Title: Positive-mode metabolite profiles of Corydalis yanhusuo mother and son bulbs at expansion and maturity

Corydalis yanhusuo bulbs come in two kinds. Mother bulbs form from the original stem, and son bulbs grow from axillary buds on horizontal rhizomes. Both accumulate benzylisoquinoline alkaloids of medicinal value. Both bulb types were sampled from field-grown plants on 6 April, during expansion, and on 26 April, at maturity, then freeze-dried, extracted in methanol and profiled by targeted MRM mass spectrometry in positive ion mode.

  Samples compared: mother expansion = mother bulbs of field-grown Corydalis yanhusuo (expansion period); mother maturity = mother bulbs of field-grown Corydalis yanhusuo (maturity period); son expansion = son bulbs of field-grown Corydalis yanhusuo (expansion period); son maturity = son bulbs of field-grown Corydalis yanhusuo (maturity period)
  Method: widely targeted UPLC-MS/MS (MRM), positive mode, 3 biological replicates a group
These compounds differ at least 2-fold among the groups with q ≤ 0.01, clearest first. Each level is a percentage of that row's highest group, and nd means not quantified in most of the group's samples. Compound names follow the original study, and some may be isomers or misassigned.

  1-Methylnicotinamide [mother expansion = 100, mother maturity = <1, son expansion = <1, son maturity = <1]
  N1-Caffeoyl-N10-feruloylspermidine [mother expansion = 100, mother maturity = <1, son expansion = <1, son maturity = <1]
  N-(4'-O-glycosyl)-p-coumaroyl agmatine [mother expansion = 100, mother maturity = <1, son expansion = <1, son maturity = <1]
  Norcoclaurine-6-O-glucoside [mother expansion = 40, mother maturity = 3, son expansion = 100, son maturity = 3]
  Quercetin 3-O-(4''-O-glucosyl)rhamnoside (tentative) [mother expansion = 38, mother maturity = 3, son expansion = 100, son maturity = 6]
  Higenamine [mother expansion = 37, mother maturity = 3, son expansion = 100, son maturity = 4]
  Quercetin 7-O-rutinoside (tentative) [mother expansion = 25, mother maturity = 2, son expansion = 100, son maturity = 8]
  Dehydrodiscretamine (tentative) [mother expansion = 100, mother maturity = 17, son expansion = 40, son maturity = 6]
  Deoxyadenosine [mother expansion = 8, mother maturity = 32, son expansion = 26, son maturity = 100]
  Tetrahydroprotopapaverine (tentative) [mother expansion = 23, mother maturity = 7, son expansion = 100, son maturity = 5]
  Quercetin 3-O-glucoside-7-O-rhamnoside (tentative) [mother expansion = 48, mother maturity = 7, son expansion = 100, son maturity = 10]
  Protosinomenine [mother expansion = 24, mother maturity = 7, son expansion = 100, son maturity = 6]
  8,14-Dihydroflavinantine (tentative) [mother expansion = 21, mother maturity = 7, son expansion = 100, son maturity = 5]
  Phenylethanolamine [mother expansion = 89, mother maturity = 19, son expansion = 100, son maturity = 8]
  Reticuline (tentative) [mother expansion = 33, mother maturity = 15, son expansion = 100, son maturity = 10]
  Quercetin 3-O-rutinoside-7-O-glucoside (tentative) [mother expansion = 17, mother maturity = 4, son expansion = 100, son maturity = 12]
  Fortunine (tentative) [mother expansion = 37, mother maturity = 20, son expansion = 100, son maturity = 14]
  Dehassiline (tentative) [mother expansion = 23, mother maturity = 8, son expansion = 100, son maturity = 6]
  N-Acetylputrescine [mother expansion = 30, mother maturity = 11, son expansion = 100, son maturity = 15]
  Quercetin 3-O-neohesperidoside (tentative) [mother expansion = 43, mother maturity = 5, son expansion = 100, son maturity = 7]
  2-Methoxy-4-vinylphenol [mother expansion = 14, mother maturity = 100, son expansion = 3, son maturity = 36]
  Lysine [mother expansion = 12, mother maturity = 100, son expansion = 41, son maturity = 88]
  Glutamine [mother expansion = 11, mother maturity = 100, son expansion = 37, son maturity = 87]
  MG 18:3 [mother expansion = 32, mother maturity = 13, son expansion = 100, son maturity = 6]
  N-Methylcoclaurine [mother expansion = 25, mother maturity = 17, son expansion = 100, son maturity = 14]
  Agmatine [mother expansion = 33, mother maturity = 12, son expansion = 100, son maturity = 12]
  Plantainoside A [mother expansion = 50, mother maturity = 15, son expansion = 100, son maturity = 11]
  N-Hydroxytryptamine (tentative) [mother expansion = 27, mother maturity = 27, son expansion = 100, son maturity = 7]
  Methylcoclaurine [mother expansion = 30, mother maturity = 20, son expansion = 100, son maturity = 15]
  Kaempferol 3-O-rutinoside-7-O-glucoside [mother expansion = 15, mother maturity = 8, son expansion = 100, son maturity = 12]
  Isocorydine (tentative) [mother expansion = 56, mother maturity = 11, son expansion = 100, son maturity = 12]
  Putrescine [mother expansion = 27, mother maturity = 12, son expansion = 100, son maturity = 11]
  Serotonin (tentative) [mother expansion = 24, mother maturity = 25, son expansion = 100, son maturity = 7]
  N-Feruloyltryptamine [mother expansion = 8, mother maturity = 44, son expansion = 100, son maturity = 15]
  Guanine [mother expansion = 41, mother maturity = 12, son expansion = 100, son maturity = 15]
  PC 18:1_9:0;O [mother expansion = 40, mother maturity = 32, son expansion = 100, son maturity = 6]
  Histidine [mother expansion = 13, mother maturity = 74, son expansion = 100, son maturity = 66]
  LPC 15:0 [mother expansion = 15, mother maturity = 54, son expansion = 47, son maturity = 100]
  Bernumidine [mother expansion = 51, mother maturity = 15, son expansion = 100, son maturity = 19]
  Tetrahydrocorysamine (tentative) [mother expansion = 100, mother maturity = 33, son expansion = 64, son maturity = 15]
  Methylsynephrine [mother expansion = 31, mother maturity = 100, son expansion = 8, son maturity = 27]
  Succinyladenosine [mother expansion = 16, mother maturity = 92, son expansion = 21, son maturity = 100]
  Lirioferine (tentative) [mother expansion = 56, mother maturity = 13, son expansion = 100, son maturity = 15]
  Cadaverine [mother expansion = 30, mother maturity = 25, son expansion = 100, son maturity = 19]
  Huangjinjian [mother expansion = 36, mother maturity = 17, son expansion = 100, son maturity = 23]
  LPE 17:1 [mother expansion = 11, mother maturity = 41, son expansion = 100, son maturity = 40]
  MG 18:2 [mother expansion = 35, mother maturity = 17, son expansion = 100, son maturity = 16]
  Dehydrophanostenine (tentative) [mother expansion = 100, mother maturity = 25, son expansion = 21, son maturity = 9]
  Sinomenine [mother expansion = 15, mother maturity = 18, son expansion = 100, son maturity = 21]
  Pseudoprotopine [mother expansion = 15, mother maturity = 59, son expansion = 100, son maturity = 78]
  Bulbocapnine [mother expansion = 100, mother maturity = 50, son expansion = 39, son maturity = 5]
  Isonicotinic acid [mother expansion = 51, mother maturity = 15, son expansion = 100, son maturity = 17]
  Erysotramidine (tentative) [mother expansion = 52, mother maturity = 32, son expansion = 100, son maturity = 21]
  6-Methylmercaptopurine [mother expansion = 21, mother maturity = 100, son expansion = 35, son maturity = 75]
  Norisocorydine (tentative) [mother expansion = 26, mother maturity = 16, son expansion = 100, son maturity = 25]
  Corytenchirine [mother expansion = 80, mother maturity = 100, son expansion = 19, son maturity = 51]
  Zarzissine [mother expansion = 43, mother maturity = 24, son expansion = 100, son maturity = 25]
  Glycerophosphocholine [mother expansion = 26, mother maturity = 18, son expansion = 100, son maturity = 23]
  Cannabisin F [mother expansion = 23, mother maturity = 100, son expansion = 77, son maturity = 93]
  Threonine [mother expansion = 22, mother maturity = 100, son expansion = 59, son maturity = 91]
  N-trans-Feruloyl-3'-O-methyldopamine (tentative) [mother expansion = 23, mother maturity = 47, son expansion = 100, son maturity = 14]
  LPC 19:1 [mother expansion = 22, mother maturity = 59, son expansion = 100, son maturity = 65]
  Stepholidine (tentative) [mother expansion = 24, mother maturity = 16, son expansion = 100, son maturity = 25]
  Oxyepiberberine (tentative) [mother expansion = 50, mother maturity = 39, son expansion = 15, son maturity = 100]
  Nicotinic acid [mother expansion = 55, mother maturity = 18, son expansion = 100, son maturity = 18]
  N-cis-Feruloyl-3'-O-methyldopamine (tentative) [mother expansion = 23, mother maturity = 46, son expansion = 100, son maturity = 15]
  Lyciumamide A [mother expansion = 24, mother maturity = 100, son expansion = 71, son maturity = 92]
  N-Feruloyl-3-methoxytyramine (tentative) [mother expansion = 23, mother maturity = 48, son expansion = 100, son maturity = 15]
  Candicine [mother expansion = 25, mother maturity = 36, son expansion = 100, son maturity = 34]
  Dihydrochelerythrine [mother expansion = 34, mother maturity = 71, son expansion = 100, son maturity = 13]
  Adenine [mother expansion = 38, mother maturity = 25, son expansion = 100, son maturity = 28]
  6-Deoxyfagomine [mother expansion = 25, mother maturity = 89, son expansion = 100, son maturity = 59]
  Corytuberine [mother expansion = 34, mother maturity = 21, son expansion = 100, son maturity = 25]
  Cycloxyisoschelhammericine (tentative) [mother expansion = 49, mother maturity = 32, son expansion = 100, son maturity = 24]
  N-Benzylidenemethylamine [mother expansion = 23, mother maturity = 100, son expansion = 36, son maturity = 72]
  Norchelerythrine (tentative) [mother expansion = 34, mother maturity = 68, son expansion = 100, son maturity = 13]
  Grossamide [mother expansion = 26, mother maturity = 100, son expansion = 77, son maturity = 97]
  2-(Dimethylamino)guanosine (tentative) [mother expansion = 21, mother maturity = 100, son expansion = 30, son maturity = 63]
  Deoxyguanosine [mother expansion = 17, mother maturity = 41, son expansion = 100, son maturity = 54]
  Lotusine [mother expansion = 39, mother maturity = 28, son expansion = 100, son maturity = 29]
  Armepavine (tentative) [mother expansion = 51, mother maturity = 56, son expansion = 100, son maturity = 18]
  6-Aminocaproic acid [mother expansion = 25, mother maturity = 100, son expansion = 99, son maturity = 65]
  Piperidine [mother expansion = 25, mother maturity = 91, son expansion = 100, son maturity = 61]
  2-Aminoadipic acid [mother expansion = 17, mother maturity = 46, son expansion = 100, son maturity = 59]
  Boldine (tentative) [mother expansion = 37, mother maturity = 19, son expansion = 100, son maturity = 31]
  5-Aminolevulinic acid [mother expansion = 28, mother maturity = 100, son expansion = 85, son maturity = 61]
  Acetylcholine [mother expansion = 41, mother maturity = 90, son expansion = 26, son maturity = 100]
  Magnocurarine [mother expansion = 44, mother maturity = 30, son expansion = 100, son maturity = 29]
  LPC 20:4 [mother expansion = 8, mother maturity = 21, son expansion = 100, son maturity = 34]
  LPE 15:1 [mother expansion = 31, mother maturity = 24, son expansion = 100, son maturity = 31]
  Scoulerine (tentative) [mother expansion = 66, mother maturity = 42, son expansion = 100, son maturity = 30]
  Dihydropalmatine [mother expansion = 21, mother maturity = 66, son expansion = 100, son maturity = 84]
  Pyridoxine [mother expansion = 25, mother maturity = 66, son expansion = 30, son maturity = 100]
  Phenylalanine [mother expansion = 28, mother maturity = 100, son expansion = 45, son maturity = 79]
  3',6-Dihydroxy-4',7-dimethoxyl-N,N-dimethyltetrahydroisoquinoline (tentative) [mother expansion = 36, mother maturity = 26, son expansion = 100, son maturity = 35]
  Dihydrosanguinarine (tentative) [mother expansion = 37, mother maturity = 72, son expansion = 100, son maturity = 14]
  LPC 20:3 [mother expansion = 12, mother maturity = 38, son expansion = 100, son maturity = 41]
  Naphthisoxazol A [mother expansion = 25, mother maturity = 100, son expansion = 45, son maturity = 83]
  Methoxyindoleacetic acid [mother expansion = 19, mother maturity = 89, son expansion = 48, son maturity = 100]
  2-Amino-3-methoxybenzoic acid [mother expansion = 87, mother maturity = 24, son expansion = 100, son maturity = 26]
  Ornithine [mother expansion = 67, mother maturity = 54, son expansion = 100, son maturity = 27]
  Denudatine [mother expansion = 42, mother maturity = 24, son expansion = 100, son maturity = 43]
  LPC 17:1 [mother expansion = 26, mother maturity = 85, son expansion = 45, son maturity = 100]
  Nobiletin [mother expansion = 100, mother maturity = 22, son expansion = 79, son maturity = 31]
  Cimicifugamide [mother expansion = 47, mother maturity = 100, son expansion = 81, son maturity = 16]
  Leucine (tentative) [mother expansion = 31, mother maturity = 78, son expansion = 100, son maturity = 57]
  3-Indoleacrylic acid [mother expansion = 25, mother maturity = 100, son expansion = 45, son maturity = 82]
  Norleucine (tentative) [mother expansion = 32, mother maturity = 78, son expansion = 100, son maturity = 58]
  Isoleucine (tentative) [mother expansion = 31, mother maturity = 77, son expansion = 100, son maturity = 60]
  Demethyleneberberine (tentative) [mother expansion = 100, mother maturity = 33, son expansion = 46, son maturity = 28]
  LPC 16:2 [mother expansion = 29, mother maturity = 92, son expansion = 75, son maturity = 100]
  Glutamic acid [mother expansion = 100, mother maturity = 30, son expansion = 64, son maturity = 70]
  Trigonelline [mother expansion = 31, mother maturity = 50, son expansion = 47, son maturity = 100]
  Isoboldine (tentative) [mother expansion = 42, mother maturity = 28, son expansion = 100, son maturity = 30]
  Codamine (tentative) [mother expansion = 37, mother maturity = 24, son expansion = 100, son maturity = 30]
  N6-Acetyllysine [mother expansion = 28, mother maturity = 55, son expansion = 100, son maturity = 53]
  Rankinidine [mother expansion = 46, mother maturity = 29, son expansion = 100, son maturity = 61]
  N',N''-Diferuloylspermidine [mother expansion = 55, mother maturity = 31, son expansion = 100, son maturity = 21]
  N-Feruloyltyramine (tentative) [mother expansion = 28, mother maturity = 59, son expansion = 100, son maturity = 57]
  Stachydrine [mother expansion = 100, mother maturity = 29, son expansion = 26, son maturity = 71]
  1-Methoxyindole-3-acetamide [mother expansion = 27, mother maturity = 100, son expansion = 49, son maturity = 93]
  Cyclo(Ala-Gly) [mother expansion = 62, mother maturity = 31, son expansion = 100, son maturity = 37]
  Nantenine (tentative) [mother expansion = 53, mother maturity = 34, son expansion = 100, son maturity = 67]
  N6-(2-Hydroxyethyl)adenosine (tentative) [mother expansion = 34, mother maturity = 100, son expansion = 38, son maturity = 73]
  5-Aminoimidazole ribonucleotide [mother expansion = 29, mother maturity = 30, son expansion = 100, son maturity = 41]
  Homomethionine [mother expansion = 69, mother maturity = 67, son expansion = 100, son maturity = 30]
  Vanillylamine [mother expansion = 43, mother maturity = 13, son expansion = 100, son maturity = 27]
  N-cis-Feruloyltyramine (tentative) [mother expansion = 30, mother maturity = 63, son expansion = 100, son maturity = 58]
  Tangeretin [mother expansion = 100, mother maturity = 30, son expansion = 91, son maturity = 48]
  Thymidine [mother expansion = 82, mother maturity = 43, son expansion = 100, son maturity = 40]
  Nicotinic acid adenine dinucleotide [mother expansion = 74, mother maturity = 46, son expansion = 100, son maturity = 36]
  Feruloylspermidine [mother expansion = 38, mother maturity = 47, son expansion = 100, son maturity = 25]
  LPE 18:1 [mother expansion = 41, mother maturity = 76, son expansion = 86, son maturity = 100]
  Sinapoylagmatine [mother expansion = 40, mother maturity = 64, son expansion = 100, son maturity = 29]
  LPC 14:0 [mother expansion = 34, mother maturity = 39, son expansion = 100, son maturity = 31]
  Hypecorinine [mother expansion = 100, mother maturity = 26, son expansion = 72, son maturity = 62]
  2-Phenylethanol [mother expansion = 38, mother maturity = 30, son expansion = 100, son maturity = 32]
  N-(4'-O-glycosyl)-feruloyl agmatine [mother expansion = 32, mother maturity = 76, son expansion = 100, son maturity = 27]
  Caffeoylagmatine [mother expansion = 100, mother maturity = 92, son expansion = 94, son maturity = 31]
  Dehydronantenine (tentative) [mother expansion = 37, mother maturity = 70, son expansion = 100, son maturity = 84]
  N-Methylcalycinine [mother expansion = 88, mother maturity = 35, son expansion = 100, son maturity = 28]
  LPE 14:0 [mother expansion = 41, mother maturity = 38, son expansion = 100, son maturity = 28]
  Oxoglaucine (tentative) [mother expansion = 48, mother maturity = 44, son expansion = 26, son maturity = 100]
  Dhurrin-6'-O-glucoside [mother expansion = 65, mother maturity = 45, son expansion = 100, son maturity = 31]
  Phellodendrine (tentative) [mother expansion = 100, mother maturity = 38, son expansion = 80, son maturity = 37]
  Papaverine [mother expansion = 64, mother maturity = 100, son expansion = 60, son maturity = 26]
  L-Dopa [mother expansion = 22, mother maturity = 91, son expansion = 31, son maturity = 100]
  7-Formyldehydroglaucine [mother expansion = 44, mother maturity = 65, son expansion = 66, son maturity = 100]
  Longistylumphylline A [mother expansion = 39, mother maturity = 51, son expansion = 35, son maturity = 100]
  2'-Deoxyinosine 5'-monophosphate [mother expansion = 100, mother maturity = 27, son expansion = 76, son maturity = 78]
  cis-Zeatin-7-N-glucoside [mother expansion = 57, mother maturity = 99, son expansion = 47, son maturity = 100]
  14-Hydroxy-N-oxide antofine [mother expansion = 35, mother maturity = 100, son expansion = 55, son maturity = 47]
  8-Oxyberberine (tentative) [mother expansion = 43, mother maturity = 100, son expansion = 72, son maturity = 100]
  Glycyl-isoleucine (tentative) [mother expansion = 54, mother maturity = 50, son expansion = 100, son maturity = 31]
  Asparagine [mother expansion = 100, mother maturity = 42, son expansion = 99, son maturity = 53]
  Argemonine [mother expansion = 100, mother maturity = 64, son expansion = 61, son maturity = 35]
  Corydalmine (tentative) [mother expansion = 83, mother maturity = 41, son expansion = 100, son maturity = 52]
  Cyclanoline (tentative) [mother expansion = 100, mother maturity = 44, son expansion = 38, son maturity = 64]
  N-Caffeoylputrescine [mother expansion = 100, mother maturity = 39, son expansion = 80, son maturity = 39]
  Homoserine [mother expansion = 47, mother maturity = 80, son expansion = 78, son maturity = 100]
  Cheilanthifoline [mother expansion = 56, mother maturity = 100, son expansion = 50, son maturity = 40]
  Panthenol [mother expansion = 100, mother maturity = 40, son expansion = 97, son maturity = 60]
  Bernumicine [mother expansion = 49, mother maturity = 68, son expansion = 96, son maturity = 100]

Many metabolites peak in son bulbs during expansion. These include early intermediates of the benzylisoquinoline pathway: higenamine (norcoclaurine), norcoclaurine-6-O-glucoside, N-methylcoclaurine and reticuline, together with several quercetin glycosides. Lysine and glutamine behave the opposite way, peaking at maturity in both bulb types. Expanding son bulbs give a higher overall signal per dry weight than the other samples, which adds to the number of compounds that peak there.